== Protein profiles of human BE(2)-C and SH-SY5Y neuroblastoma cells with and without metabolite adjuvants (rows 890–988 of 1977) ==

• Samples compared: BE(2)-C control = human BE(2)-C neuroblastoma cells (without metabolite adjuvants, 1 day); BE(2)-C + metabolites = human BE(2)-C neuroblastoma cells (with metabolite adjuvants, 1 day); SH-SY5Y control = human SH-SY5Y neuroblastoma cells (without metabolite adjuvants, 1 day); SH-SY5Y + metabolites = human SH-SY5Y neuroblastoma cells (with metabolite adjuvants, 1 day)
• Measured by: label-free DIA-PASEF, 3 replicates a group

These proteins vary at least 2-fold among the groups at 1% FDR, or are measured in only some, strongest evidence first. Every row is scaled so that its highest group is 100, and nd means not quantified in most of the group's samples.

Symbol,Description,BE(2)-C control,BE(2)-C + metabolites,SH-SY5Y control,SH-SY5Y + metabolites
KBTBD6,Kelch repeat and BTB domain-containing protein 6,75,100,30,43
CASP7,Caspase-7,40,41,82,100
NIBAN2,Protein Niban 2,46,45,93,100
PEDS1,Plasmanylethanolamine desaturase 1,100,91,18,44
IFT27,Intraflagellar transport protein 27 homolog,44,49,100,99
ADA,Adenosine deaminase,37,37,100,95
PLS1,Plastin-1,91,100,44,44
PLPPR4,Phospholipid phosphatase-related protein type 4,33,27,88,100
SRGAP2,SLIT-ROBO Rho GTPase-activating protein 2,42,41,90,100
C2CD2L,Phospholipid transfer protein C2CD2L,100,84,36,44
EIF2D,Eukaryotic translation initiation factor 2D,100,96,45,49
PLCB4,"1-phosphatidylinositol 4,5-bisphosphate phosphodiesterase beta-4",99,100,56,44
ATRX,Transcriptional regulator ATRX,46,47,99,100
SNX9,Sorting nexin-9,43,46,85,100
SDHC,"Succinate dehydrogenase cytochrome b560 subunit, mitochondrial",100,82,45,33
RNMT,mRNA cap guanine-N(7) methyltransferase,46,49,100,95
SCARF2,Scavenger receptor class F member 2,38,46,73,100
TOLLIP,Toll-interacting protein,41,44,88,100
SAPCD2,Suppressor APC domain-containing protein 2,100,95,33,38
AARSD1,Alanyl-tRNA editing protein Aarsd1,100,96,46,46
MAK16,Protein MAK16 homolog,100,95,61,43
TARBP1,tRNA (guanosine(18)-2'-O)-methyltransferase TARBP1,100,96,42,45
PAM16,Mitochondrial import inner membrane translocase subunit TIM16,100,98,47,44
UGGT1,UDP-glucose:glycoprotein glucosyltransferase 1,50,45,100,88
INA,Alpha-internexin,99,100,68,44
NDUFS8,"NADH dehydrogenase [ubiquinone] iron-sulfur protein 8, mitochondrial",100,92,51,46
DCXR,L-xylulose reductase,100,87,64,44
PTPN23,Tyrosine-protein phosphatase non-receptor type 23,46,46,98,100
PGLS,6-phosphogluconolactonase,38,36,100,63
ELAVL2,ELAV-like protein 2,47,45,100,83
TRIM46,Tripartite motif-containing protein 46,45,39,100,79
SYT11,Synaptotagmin-11,76,100,35,46
JAM3,Junctional adhesion molecule C,100,98,39,50
SERINC1,Serine incorporator 1,87,100,42,44
RPA1,Replication protein A 70 kDa DNA-binding subunit,44,46,92,100
RAB27B,Ras-related protein Rab-27B,100,85,47,31
ATP5PF,"ATP synthase peripheral stalk subunit F6, mitochondrial",64,55,100,19
THBS1,Thrombospondin-1,43,28,38,100
TRIM3,Tripartite motif-containing protein 3,38,40,80,100
REEP5,Receptor expression-enhancing protein 5,100,98,47,47
ALDOA,Fructose-bisphosphate aldolase A,100,99,44,46
GANAB,Neutral alpha-glucosidase AB,51,46,100,99
KIF13B,Kinesin-like protein KIF13B,34,38,97,100
ATAD3A,ATPase family AAA domain-containing protein 3A,100,93,55,45
UCK2,Uridine-cytidine kinase 2,88,100,41,55
WIPI2,WD repeat domain phosphoinositide-interacting protein 2,38,41,100,94
TPMT,Thiopurine S-methyltransferase,44,49,97,100
PSAP,Prosaposin,87,100,35,39
HAND1,Heart- and neural crest derivatives-expressed protein 1,93,100,51,41
GAN,Gigaxonin,90,100,38,40
RSL1D1,Ribosomal L1 domain-containing protein 1,100,83,61,41
SLC7A14,Solute carrier family 7 member 14,80,100,32,45
HIP1,Huntingtin-interacting protein 1,46,46,100,93
PPCS,Phosphopantothenate--cysteine ligase,41,43,100,88
LRPPRC,"Leucine-rich PPR motif-containing protein, mitochondrial",100,90,57,46
NDUFAB1,"Acyl carrier protein, mitochondrial",97,100,79,19
MPRIP,Myosin phosphatase Rho-interacting protein,48,46,73,100
DAD1,Dolichyl-diphosphooligosaccharide--protein glycosyltransferase subunit DAD1,100,99,42,79
LRIF1,Ligand-dependent nuclear receptor-interacting factor 1,38,42,100,95
STX5,Syntaxin-5,48,45,87,100
ABT1,Activator of basal transcription 1,100,92,47,43
ZNF512,Zinc finger protein 512,50,44,100,79
ARHGAP12,Rho GTPase-activating protein 12,36,36,88,100
NDRG1,Protein NDRG1,32,30,92,100
TRIM21,E3 ubiquitin-protein ligase TRIM21,25,36,94,100
GPT2,Alanine aminotransferase 2,100,82,49,44
SLC12A4,Solute carrier family 12 member 4,28,32,67,100
KDELR2,ER lumen protein-retaining receptor 2,87,78,28,100
THYN1,Thymocyte nuclear protein 1,45,47,100,90
NDUFA5,NADH dehydrogenase [ubiquinone] 1 alpha subcomplex subunit 5,100,86,78,36
NAGA,Alpha-N-acetylgalactosaminidase,99,100,48,47
TAP1,Antigen peptide transporter 1,21,nd,78,100
POLRMT,"DNA-directed RNA polymerase, mitochondrial",100,94,52,45
FLAD1,FAD synthase,100,90,51,46
BAIAP2,BAR/IMD domain-containing adapter protein 2,100,88,42,50
MGAT2,"Alpha-1,6-mannosyl-glycoprotein 2-beta-N-acetylglucosaminyltransferase",100,88,47,46
MICU1,"Calcium uptake protein 1, mitochondrial",100,98,48,45
SUCLG1,"Succinate--CoA ligase [ADP/GDP-forming] subunit alpha, mitochondrial",100,88,52,47
IAH1,Isoamyl acetate-hydrolyzing esterase 1 homolog,41,48,89,100
ACP1,Low molecular weight phosphotyrosine protein phosphatase,46,47,100,99
MRPL46,Large ribosomal subunit protein mL46,100,91,49,44
DDX51,ATP-dependent RNA helicase DDX51,100,83,57,45
MAP2K4,Dual specificity mitogen-activated protein kinase kinase 4,43,46,92,100
CCN1,CCN family member 1,nd,nd,21,100
CRPPA,D-ribitol-5-phosphate cytidylyltransferase,100,87,26,nd
ZNF362,Zinc finger protein 362,38,29,100,71
DVL2,Segment polarity protein dishevelled homolog DVL-2,38,39,95,100
EEF1E1,Eukaryotic translation elongation factor 1 epsilon-1,98,100,44,56
HSCB,Iron-sulfur cluster co-chaperone protein HscB,100,99,57,40
UQCR10,Cytochrome b-c1 complex subunit 9,99,100,36,51
B4GAT1,"Beta-1,4-glucuronyltransferase 1",84,100,41,48
CASP6,Caspase-6,45,40,100,96
BLMH,Bleomycin hydrolase,47,56,94,100
TACC2,Transforming acidic coiled-coil-containing protein 2,100,95,31,38
DPH6,Diphthine--ammonia ligase,100,97,39,49
ATP6AP1,V-type proton ATPase subunit S1,96,100,44,55
AARS2,"Alanine--tRNA ligase, mitochondrial",100,94,64,46
NOTCH3,Neurogenic locus notch homolog protein 3,17,18,66,100
GALNS,N-acetylgalactosamine-6-sulfatase,40,33,95,100